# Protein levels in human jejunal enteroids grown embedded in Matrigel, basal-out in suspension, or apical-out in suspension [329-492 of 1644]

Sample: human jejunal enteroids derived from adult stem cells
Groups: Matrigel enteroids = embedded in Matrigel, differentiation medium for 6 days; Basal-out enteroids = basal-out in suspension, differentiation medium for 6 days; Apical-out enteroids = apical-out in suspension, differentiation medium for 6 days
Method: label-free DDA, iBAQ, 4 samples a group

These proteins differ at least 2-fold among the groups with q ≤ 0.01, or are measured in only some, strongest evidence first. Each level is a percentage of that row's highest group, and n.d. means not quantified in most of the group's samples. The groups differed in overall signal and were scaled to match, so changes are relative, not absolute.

ACY1 – Aminoacylase-1 [Q03154]: Matrigel enteroids = 21, Basal-out enteroids = 100, Apical-out enteroids = 93
ALDH1L1 – Cytosolic 10-formyltetrahydrofolate dehydrogenase [O75891]: Matrigel enteroids = 15, Basal-out enteroids = 100, Apical-out enteroids = 17
ALDH3B1 – Aldehyde dehydrogenase family 3 member B1 [P43353]: Matrigel enteroids = 20, Basal-out enteroids = 34, Apical-out enteroids = 100
GALNT5 – Polypeptide N-acetylgalactosaminyltransferase 5 [Q7Z7M9]: Matrigel enteroids = 100, Basal-out enteroids = 12, Apical-out enteroids = 12
MGAT1 – Alpha-1,3-mannosyl-glycoprotein 2-beta-N-acetylglucosaminyltransferase [P26572]: Matrigel enteroids = 15, Basal-out enteroids = 64, Apical-out enteroids = 100
NHERF1 – Na(+)/H(+) exchange regulatory cofactor NHE-RF1 [O14745]: Matrigel enteroids = 25, Basal-out enteroids = 47, Apical-out enteroids = 100
RCC2 – Protein RCC2 [Q9P258]: Matrigel enteroids = 100, Basal-out enteroids = 82, Apical-out enteroids = 19
GBA2 – Non-lysosomal glucosylceramidase [Q9HCG7]: Matrigel enteroids = 19, Basal-out enteroids = 65, Apical-out enteroids = 100
DGKQ – Diacylglycerol kinase theta [P52824]: Matrigel enteroids = 12, Basal-out enteroids = 67, Apical-out enteroids = 100
HNF4A – Hepatocyte nuclear factor 4-alpha [P41235]: Matrigel enteroids = 19, Basal-out enteroids = 88, Apical-out enteroids = 100
TRIM21 – E3 ubiquitin-protein ligase TRIM21 [P19474]: Matrigel enteroids = 13, Basal-out enteroids = 67, Apical-out enteroids = 100
ADNP – Activity-dependent neuroprotector homeobox protein [Q9H2P0]: Matrigel enteroids = 100, Basal-out enteroids = 58, Apical-out enteroids = 16
LAMC1 – Laminin subunit gamma-1 [P11047]: Matrigel enteroids = 50, Basal-out enteroids = 100, Apical-out enteroids = 19
GLRX – Glutaredoxin-1 [P35754]: Matrigel enteroids = 22, Basal-out enteroids = 28, Apical-out enteroids = 100
MARCKSL1 – MARCKS-related protein [P49006]: Matrigel enteroids = 100, Basal-out enteroids = 76, Apical-out enteroids = 15
AKR7A3 – Aldo-keto reductase family 7 member A3 [O95154]: Matrigel enteroids = 23, Basal-out enteroids = 66, Apical-out enteroids = 100
NOL6 – Nucleolar protein 6 [Q9H6R4]: Matrigel enteroids = 100, Basal-out enteroids = 64, Apical-out enteroids = 17
URB1 – Nucleolar pre-ribosomal-associated protein 1 [O60287]: Matrigel enteroids = 100, Basal-out enteroids = 77, Apical-out enteroids = 19
MYH11 – Myosin-11 [P35749]: Matrigel enteroids = 100, Basal-out enteroids = 23, Apical-out enteroids = 76
PLD1 – Phospholipase D1 [Q13393]: Matrigel enteroids = 20, Basal-out enteroids = 85, Apical-out enteroids = 100
CGN – Cingulin [Q9P2M7]: Matrigel enteroids = 24, Basal-out enteroids = 31, Apical-out enteroids = 100
CTSA – Lysosomal protective protein [P10619]: Matrigel enteroids = 19, Basal-out enteroids = 51, Apical-out enteroids = 100
PSEN1 – Presenilin-1 [P49768]: Matrigel enteroids = 22, Basal-out enteroids = 56, Apical-out enteroids = 100
CDC42BPA – Serine/threonine-protein kinase MRCK alpha [Q5VT25]: Matrigel enteroids = 10, Basal-out enteroids = 11, Apical-out enteroids = 100
FHOD1 – FH1/FH2 domain-containing protein 1 [Q9Y613]: Matrigel enteroids = 18, Basal-out enteroids = 42, Apical-out enteroids = 100
CST3 – Cystatin-C [P01034]: Matrigel enteroids = 59, Basal-out enteroids = 100, Apical-out enteroids = 22
CKB – Creatine kinase B-type [P12277]: Matrigel enteroids = 20, Basal-out enteroids = 14, Apical-out enteroids = 100
SLC7A5 – Large neutral amino acids transporter small subunit 1 [Q01650]: Matrigel enteroids = 100, Basal-out enteroids = 28, Apical-out enteroids = 24
TRIM24 – Transcription intermediary factor 1-alpha [O15164]: Matrigel enteroids = 7, Basal-out enteroids = 11, Apical-out enteroids = 100
MRPL43 – Large ribosomal subunit protein mL43 [Q8N983]: Matrigel enteroids = 31, Basal-out enteroids = 34, Apical-out enteroids = 100
IQGAP2 – Ras GTPase-activating-like protein IQGAP2 [Q13576]: Matrigel enteroids = 26, Basal-out enteroids = 57, Apical-out enteroids = 100
POLD1 – DNA polymerase delta catalytic subunit [P28340]: Matrigel enteroids = 100, Basal-out enteroids = 64, Apical-out enteroids = 21
PCNA – Proliferating cell nuclear antigen [P12004]: Matrigel enteroids = 100, Basal-out enteroids = 80, Apical-out enteroids = 21
SPTLC2 – Serine palmitoyltransferase 2 [O15270]: Matrigel enteroids = 100, Basal-out enteroids = 60, Apical-out enteroids = 21
PGRMC2 – Membrane-associated progesterone receptor component 2 [O15173]: Matrigel enteroids = 29, Basal-out enteroids = 47, Apical-out enteroids = 100
TOM1 – Target of Myb1 membrane trafficking protein [O60784]: Matrigel enteroids = 28, Basal-out enteroids = 53, Apical-out enteroids = 100
ATP1B3 – Sodium/potassium-transporting ATPase subunit beta-3 [P54709]: Matrigel enteroids = 23, Basal-out enteroids = 53, Apical-out enteroids = 100
SMAP2 – Stromal membrane-associated protein 2 [Q8WU79]: Matrigel enteroids = 59, Basal-out enteroids = 100, Apical-out enteroids = 14
SLC37A4 – Glucose-6-phosphate exchanger SLC37A4 [O43826]: Matrigel enteroids = 16, Basal-out enteroids = 37, Apical-out enteroids = 100
SHKBP1 – SH3KBP1-binding protein 1 [Q8TBC3]: Matrigel enteroids = 100, Basal-out enteroids = 77, Apical-out enteroids = 24
RIOK3 – Serine/threonine-protein kinase RIO3 [O14730]: Matrigel enteroids = 11, Basal-out enteroids = 66, Apical-out enteroids = 100
IMP3 – U3 small nucleolar ribonucleoprotein protein IMP3 [Q9NV31]: Matrigel enteroids = 100, Basal-out enteroids = 63, Apical-out enteroids = 25
MGAM2 – Probable maltase-glucoamylase 2 [Q2M2H8]: Matrigel enteroids = 17, Basal-out enteroids = 31, Apical-out enteroids = 100
TSPAN6 – Tetraspanin-6 [O43657]: Matrigel enteroids = 100, Basal-out enteroids = 58, Apical-out enteroids = 11
LRCH1 – Leucine-rich repeat and calponin homology domain-containing protein 1 [Q9Y2L9]: Matrigel enteroids = 100, Basal-out enteroids = 48, Apical-out enteroids = 14
MRM3 – rRNA methyltransferase 3, mitochondrial [Q9HC36]: Matrigel enteroids = 100, Basal-out enteroids = 79, Apical-out enteroids = 11
MYH14 – Myosin-14 [Q7Z406]: Matrigel enteroids = 29, Basal-out enteroids = 50, Apical-out enteroids = 100
DGAT1 – Diacylglycerol O-acyltransferase 1 [O75907]: Matrigel enteroids = 23, Basal-out enteroids = 81, Apical-out enteroids = 100
FAM177A1 – Protein FAM177A1 [Q8N128]: Matrigel enteroids = 26, Basal-out enteroids = 65, Apical-out enteroids = 100
HS1BP3 – HCLS1-binding protein 3 [Q53T59]: Matrigel enteroids = 25, Basal-out enteroids = 13, Apical-out enteroids = 100
CTH – Cystathionine gamma-lyase [P32929]: Matrigel enteroids = 13, Basal-out enteroids = 35, Apical-out enteroids = 100
OPTN – Optineurin [Q96CV9]: Matrigel enteroids = 24, Basal-out enteroids = 34, Apical-out enteroids = 100
SELENBP1 – Methanethiol oxidase [Q13228]: Matrigel enteroids = 24, Basal-out enteroids = 100, Apical-out enteroids = 79
CMAS – N-acylneuraminate cytidylyltransferase [Q8NFW8]: Matrigel enteroids = 27, Basal-out enteroids = 80, Apical-out enteroids = 100
FSCN1 – Fascin [Q16658]: Matrigel enteroids = 100, Basal-out enteroids = 29, Apical-out enteroids = 45
ARHGAP17 – Rho GTPase-activating protein 17 [Q68EM7]: Matrigel enteroids = 20, Basal-out enteroids = 36, Apical-out enteroids = 100
GLDC – Glycine dehydrogenase (decarboxylating), mitochondrial [P23378]: Matrigel enteroids = 100, Basal-out enteroids = 12, Apical-out enteroids = 30
ANXA1 – Annexin A1 [P04083]: Matrigel enteroids = 36, Basal-out enteroids = 17, Apical-out enteroids = 100
STXBP1 – Syntaxin-binding protein 1 [P61764]: Matrigel enteroids = 100, Basal-out enteroids = 23, Apical-out enteroids = 18
PIH1D1 – PIH1 domain-containing protein 1 [Q9NWS0]: Matrigel enteroids = 100, Basal-out enteroids = 27, Apical-out enteroids = 18
ATP1B1 – Sodium/potassium-transporting ATPase subunit beta-1 [P05026]: Matrigel enteroids = 32, Basal-out enteroids = 85, Apical-out enteroids = 100
AAMDC – Mth938 domain-containing protein [Q9H7C9]: Matrigel enteroids = 13, Basal-out enteroids = 16, Apical-out enteroids = 100
STBD1 – Starch-binding domain-containing protein 1 [O95210]: Matrigel enteroids = 15, Basal-out enteroids = 37, Apical-out enteroids = 100
PRXL2B – Prostamide/prostaglandin F synthase [Q8TBF2]: Matrigel enteroids = 25, Basal-out enteroids = 66, Apical-out enteroids = 100
UTP18 – U3 small nucleolar RNA-associated protein 18 homolog [Q9Y5J1]: Matrigel enteroids = 100, Basal-out enteroids = 50, Apical-out enteroids = 19
MED16 – Mediator of RNA polymerase II transcription subunit 16 [Q9Y2X0]: Matrigel enteroids = 100, Basal-out enteroids = 61, Apical-out enteroids = 19
LPCAT1 – Lysophosphatidylcholine acyltransferase 1 [Q8NF37]: Matrigel enteroids = 100, Basal-out enteroids = 34, Apical-out enteroids = 22
NXN – Nucleoredoxin [Q6DKJ4]: Matrigel enteroids = 100, Basal-out enteroids = 24, Apical-out enteroids = 32
GEMIN5 – Gem-associated protein 5 [Q8TEQ6]: Matrigel enteroids = 100, Basal-out enteroids = 41, Apical-out enteroids = 18
ARHGEF2 – Rho guanine nucleotide exchange factor 2 [Q92974]: Matrigel enteroids = 100, Basal-out enteroids = 46, Apical-out enteroids = 17
GGA2 – ADP-ribosylation factor-binding protein GGA2 [Q9UJY4]: Matrigel enteroids = 100, Basal-out enteroids = 19, Apical-out enteroids = 15
CORO2A – Coronin-2A [Q92828]: Matrigel enteroids = 28, Basal-out enteroids = 56, Apical-out enteroids = 100
ATP1A1 – Sodium/potassium-transporting ATPase subunit alpha-1 [P05023]: Matrigel enteroids = 29, Basal-out enteroids = 74, Apical-out enteroids = 100
ITM2B – Integral membrane protein 2B [Q9Y287]: Matrigel enteroids = 21, Basal-out enteroids = 79, Apical-out enteroids = 100
MYO6 – Unconventional myosin-VI [Q9UM54]: Matrigel enteroids = 33, Basal-out enteroids = 77, Apical-out enteroids = 100
DNTTIP1 – Deoxynucleotidyltransferase terminal-interacting protein 1 [Q9H147]: Matrigel enteroids = 100, Basal-out enteroids = 37, Apical-out enteroids = 16
AKR1A1 – Aldo-keto reductase family 1 member A1 [P14550]: Matrigel enteroids = 29, Basal-out enteroids = 52, Apical-out enteroids = 100
NUP37 – Nucleoporin Nup37 [Q8NFH4]: Matrigel enteroids = 100, Basal-out enteroids = 79, Apical-out enteroids = 26
Numbl – Numb-like protein [O08919]: Matrigel enteroids = 27, Basal-out enteroids = 77, Apical-out enteroids = 100
WDR43 – WD repeat-containing protein 43 [Q15061]: Matrigel enteroids = 100, Basal-out enteroids = 49, Apical-out enteroids = 14
ENDOG – Endonuclease G, mitochondrial [Q14249]: Matrigel enteroids = 27, Basal-out enteroids = 100, Apical-out enteroids = 84
GDPD1 – Lysophospholipase D GDPD1 [Q8N9F7]: Matrigel enteroids = 20, Basal-out enteroids = 46, Apical-out enteroids = 100
CDKN2AIPNL – CDKN2AIP N-terminal-like protein [Q96HQ2]: Matrigel enteroids = 100, Basal-out enteroids = 66, Apical-out enteroids = 23
CA13 – Carbonic anhydrase 13 [Q8N1Q1]: Matrigel enteroids = 8, Basal-out enteroids = 12, Apical-out enteroids = 100
KHK – Ketohexokinase [P50053]: Matrigel enteroids = 17, Basal-out enteroids = 27, Apical-out enteroids = 100
MUC20 – Mucin-20 [Q8N307]: Matrigel enteroids = 19, Basal-out enteroids = 17, Apical-out enteroids = 100
TARBP1 – tRNA (guanosine(18)-2'-O)-methyltransferase TARBP1 [Q13395]: Matrigel enteroids = 100, Basal-out enteroids = 73, Apical-out enteroids = 16
AGR2 – Anterior gradient protein 2 homolog [O95994]: Matrigel enteroids = 33, Basal-out enteroids = 100, Apical-out enteroids = 31
SLC27A3 – Long-chain fatty acid transport protein 3 [Q5K4L6]: Matrigel enteroids = 100, Basal-out enteroids = 16, Apical-out enteroids = 24
PROCR – Endothelial protein C receptor [Q9UNN8]: Matrigel enteroids = 100, Basal-out enteroids = 70, Apical-out enteroids = 17
PNPLA2 – Patatin-like phospholipase domain-containing protein 2 [Q96AD5]: Matrigel enteroids = 14, Basal-out enteroids = 41, Apical-out enteroids = 100
NDRG2 – Protein NDRG2 [Q9UN36]: Matrigel enteroids = 34, Basal-out enteroids = 100, Apical-out enteroids = 26
EPB41L1 – Band 4.1-like protein 1 [Q9H4G0]: Matrigel enteroids = 25, Basal-out enteroids = 41, Apical-out enteroids = 100
ERAP1 – Endoplasmic reticulum aminopeptidase 1 [Q9NZ08]: Matrigel enteroids = 25, Basal-out enteroids = 80, Apical-out enteroids = 100
GIPC2 – PDZ domain-containing protein GIPC2 [Q8TF65]: Matrigel enteroids = 30, Basal-out enteroids = 40, Apical-out enteroids = 100
SNTB1 – Beta-1-syntrophin [Q13884]: Matrigel enteroids = 100, Basal-out enteroids = 34, Apical-out enteroids = 26
TSPAN14 – Tetraspanin-14 [Q8NG11]: Matrigel enteroids = 100, Basal-out enteroids = 42, Apical-out enteroids = 16
RIPK3 – Receptor-interacting serine/threonine-protein kinase 3 [Q9Y572]: Matrigel enteroids = 21, Basal-out enteroids = 90, Apical-out enteroids = 100
TYW1/TYW1B – S-adenosyl-L-methionine-dependent tRNA 4-demethylwyosine synthase TYW1 [Q9NV66]: Matrigel enteroids = 100, Basal-out enteroids = 83, Apical-out enteroids = 17
PRR15L – Proline-rich protein 15-like protein [Q9BU68]: Matrigel enteroids = 22, Basal-out enteroids = 64, Apical-out enteroids = 100
KGD4 – Alpha-ketoglutarate dehydrogenase component 4 [P82909]: Matrigel enteroids = 18, Basal-out enteroids = 50, Apical-out enteroids = 100
TCF20 – Transcription factor 20 [Q9UGU0]: Matrigel enteroids = 100, Basal-out enteroids = 45, Apical-out enteroids = 20
NUDC – Nuclear migration protein nudC [Q9Y266]: Matrigel enteroids = 100, Basal-out enteroids = 63, Apical-out enteroids = 33
DNAJC10 – DnaJ homolog subfamily C member 10 [Q8IXB1]: Matrigel enteroids = 34, Basal-out enteroids = 100, Apical-out enteroids = 11
NEU1 – Sialidase-1 [Q99519]: Matrigel enteroids = 21, Basal-out enteroids = 49, Apical-out enteroids = 100
APPL2 – DCC-interacting protein 13-beta [Q8NEU8]: Matrigel enteroids = 26, Basal-out enteroids = 54, Apical-out enteroids = 100
MYEF2 – Myelin expression factor 2 [Q9P2K5]: Matrigel enteroids = 100, Basal-out enteroids = 15, Apical-out enteroids = 36
FASN – Fatty acid synthase [P49327]: Matrigel enteroids = 100, Basal-out enteroids = 68, Apical-out enteroids = 29
CBX5 – Chromobox protein homolog 5 [P45973]: Matrigel enteroids = 100, Basal-out enteroids = 39, Apical-out enteroids = 23
ARHGEF1 – Rho guanine nucleotide exchange factor 1 [Q92888]: Matrigel enteroids = 100, Basal-out enteroids = 42, Apical-out enteroids = 30
HPDL – 4-hydroxyphenylpyruvate dioxygenase-like protein [Q96IR7]: Matrigel enteroids = 85, Basal-out enteroids = 100, Apical-out enteroids = 22
ASMTL – Probable bifunctional dTTP/UTP pyrophosphatase/methyltransferase protein [O95671]: Matrigel enteroids = 100, Basal-out enteroids = 31, Apical-out enteroids = 21
GNG5 – Guanine nucleotide-binding protein G(I)/G(S)/G(O) subunit gamma-5 [P63218]: Matrigel enteroids = 100, Basal-out enteroids = 57, Apical-out enteroids = 15
NCSTN – Nicastrin [Q92542]: Matrigel enteroids = 25, Basal-out enteroids = 80, Apical-out enteroids = 100
GATAD2A – Transcriptional repressor p66-alpha [Q86YP4]: Matrigel enteroids = 100, Basal-out enteroids = 85, Apical-out enteroids = 28
CADPS – Calcium-dependent secretion activator 1 [Q9ULU8]: Matrigel enteroids = 83, Basal-out enteroids = 100, Apical-out enteroids = 19
FUCA1 – Tissue alpha-L-fucosidase [P04066]: Matrigel enteroids = 26, Basal-out enteroids = 48, Apical-out enteroids = 100
OGA – Protein O-GlcNAcase [O60502]: Matrigel enteroids = 100, Basal-out enteroids = 21, Apical-out enteroids = 51
DNAJC2 – DnaJ homolog subfamily C member 2 [Q99543]: Matrigel enteroids = 100, Basal-out enteroids = 87, Apical-out enteroids = 16
HDAC1 – Histone deacetylase 1 [Q13547]: Matrigel enteroids = 100, Basal-out enteroids = 65, Apical-out enteroids = 28
TBCD – Tubulin-specific chaperone D [Q9BTW9]: Matrigel enteroids = 100, Basal-out enteroids = 34, Apical-out enteroids = 31
CTSB – Cathepsin B [P07858]: Matrigel enteroids = 23, Basal-out enteroids = 40, Apical-out enteroids = 100
XPO5 – Exportin-5 [Q9HAV4]: Matrigel enteroids = 100, Basal-out enteroids = 80, Apical-out enteroids = 19
GJB1 – Gap junction beta-1 protein [P08034]: Matrigel enteroids = 54, Basal-out enteroids = 100, Apical-out enteroids = 24
SERPINB6 – Serpin B6 [P35237]: Matrigel enteroids = 30, Basal-out enteroids = 86, Apical-out enteroids = 100
VRK1 – Serine/threonine-protein kinase VRK1 [Q99986]: Matrigel enteroids = 100, Basal-out enteroids = 56, Apical-out enteroids = 15
RIF1 – Telomere-associated protein RIF1 [Q5UIP0]: Matrigel enteroids = 100, Basal-out enteroids = 29, Apical-out enteroids = 6
CUL7 – Cullin-7 [Q14999]: Matrigel enteroids = 100, Basal-out enteroids = 20, Apical-out enteroids = 18
RPRD1A – Regulation of nuclear pre-mRNA domain-containing protein 1A [Q96P16]: Matrigel enteroids = 100, Basal-out enteroids = 25, Apical-out enteroids = 20
OSBPL10 – Oxysterol-binding protein-related protein 10 [Q9BXB5]: Matrigel enteroids = 100, Basal-out enteroids = 20, Apical-out enteroids = 21
ST6GALNAC1 – Alpha-N-acetylgalactosaminide alpha-2,6-sialyltransferase 1 [Q9NSC7]: Matrigel enteroids = 29, Basal-out enteroids = 100, Apical-out enteroids = 19
UGT8 – 2-hydroxyacylsphingosine 1-beta-galactosyltransferase [Q16880]: Matrigel enteroids = 100, Basal-out enteroids = 44, Apical-out enteroids = 28
GRK2 – Beta-adrenergic receptor kinase 1 [P25098]: Matrigel enteroids = 100, Basal-out enteroids = 75, Apical-out enteroids = 23
ALDH1A3 – Retinaldehyde dehydrogenase 3 [P47895]: Matrigel enteroids = 35, Basal-out enteroids = 25, Apical-out enteroids = 100
TMEM120A – Transmembrane protein 120A [Q9BXJ8]: Matrigel enteroids = 22, Basal-out enteroids = 49, Apical-out enteroids = 100
CSNK1D – Casein kinase I isoform delta [P48730]: Matrigel enteroids = 100, Basal-out enteroids = 56, Apical-out enteroids = 23
NBEAL2 – Neurobeachin-like protein 2 [Q6ZNJ1]: Matrigel enteroids = 100, Basal-out enteroids = 63, Apical-out enteroids = 30
ACLY – ATP-citrate synthase [P53396]: Matrigel enteroids = 100, Basal-out enteroids = 67, Apical-out enteroids = 31
ITGB4 – Integrin beta-4 [P16144]: Matrigel enteroids = 100, Basal-out enteroids = 68, Apical-out enteroids = 29
TBXAS1 – Thromboxane-A synthase [P24557]: Matrigel enteroids = 100, Basal-out enteroids = 56, Apical-out enteroids = 22
LRP1 – Prolow-density lipoprotein receptor-related protein 1 [Q07954]: Matrigel enteroids = 71, Basal-out enteroids = 100, Apical-out enteroids = 23
CALD1 – Caldesmon [Q05682]: Matrigel enteroids = 100, Basal-out enteroids = 10, Apical-out enteroids = 36
TOMM34 – Mitochondrial import receptor subunit TOM34 [Q15785]: Matrigel enteroids = 100, Basal-out enteroids = 38, Apical-out enteroids = 19
TBL3 – Transducin beta-like protein 3 [Q12788]: Matrigel enteroids = 100, Basal-out enteroids = 60, Apical-out enteroids = 30
DVL2 – Segment polarity protein dishevelled homolog DVL-2 [O14641]: Matrigel enteroids = 100, Basal-out enteroids = 21, Apical-out enteroids = 24
ACACA – Acetyl-CoA carboxylase 1 [Q13085]: Matrigel enteroids = 100, Basal-out enteroids = 77, Apical-out enteroids = 29
DDX21 – Nucleolar RNA helicase 2 [Q9NR30]: Matrigel enteroids = 100, Basal-out enteroids = 92, Apical-out enteroids = 30
HLA-F – HLA class I histocompatibility antigen, alpha chain F [P30511]: Matrigel enteroids = 25, Basal-out enteroids = 88, Apical-out enteroids = 100
Phf6 – PHD finger protein 6 [Q9D4J7]: Matrigel enteroids = 100, Basal-out enteroids = 73, Apical-out enteroids = 20
ANXA10 – Annexin A10 [Q9UJ72]: Matrigel enteroids = 29, Basal-out enteroids = 100, Apical-out enteroids = 35
AARSD1 – Alanyl-tRNA editing protein Aarsd1 [Q9BTE6]: Matrigel enteroids = 100, Basal-out enteroids = 64, Apical-out enteroids = 27
PWP2 – Periodic tryptophan protein 2 homolog [Q15269]: Matrigel enteroids = 100, Basal-out enteroids = 56, Apical-out enteroids = 24
TP53BP1 – TP53-binding protein 1 [Q12888]: Matrigel enteroids = 100, Basal-out enteroids = 59, Apical-out enteroids = 20
BMS1 – Ribosome biogenesis protein BMS1 homolog [Q14692]: Matrigel enteroids = 100, Basal-out enteroids = 60, Apical-out enteroids = 23
ADAM15 – Disintegrin and metalloproteinase domain-containing protein 15 [Q13444]: Matrigel enteroids = 100, Basal-out enteroids = 67, Apical-out enteroids = 21
JAK1 – Tyrosine-protein kinase JAK1 [P23458]: Matrigel enteroids = 66, Basal-out enteroids = 100, Apical-out enteroids = 22
STXBP5 – Syntaxin-binding protein 5 [Q5T5C0]: Matrigel enteroids = 25, Basal-out enteroids = 63, Apical-out enteroids = 100
UBR5 – E3 ubiquitin-protein ligase UBR5 [O95071]: Matrigel enteroids = 100, Basal-out enteroids = 69, Apical-out enteroids = 20
ZNF511 – Zinc finger protein 511 [Q8NB15]: Matrigel enteroids = 100, Basal-out enteroids = 34, Apical-out enteroids = 14
GDF15 – Growth/differentiation factor 15 [Q99988]: Matrigel enteroids = 14, Basal-out enteroids = 73, Apical-out enteroids = 100
FBXO6 – F-box only protein 6 [Q9NRD1]: Matrigel enteroids = 19, Basal-out enteroids = 43, Apical-out enteroids = 100
NCAPD2 – Condensin complex subunit 1 [Q15021]: Matrigel enteroids = 100, Basal-out enteroids = 39, Apical-out enteroids = 14
NAAA – N-acylethanolamine-hydrolyzing acid amidase [Q02083]: Matrigel enteroids = 26, Basal-out enteroids = 24, Apical-out enteroids = 100
PQBP1 – Polyglutamine-binding protein 1 [O60828]: Matrigel enteroids = 24, Basal-out enteroids = 18, Apical-out enteroids = 100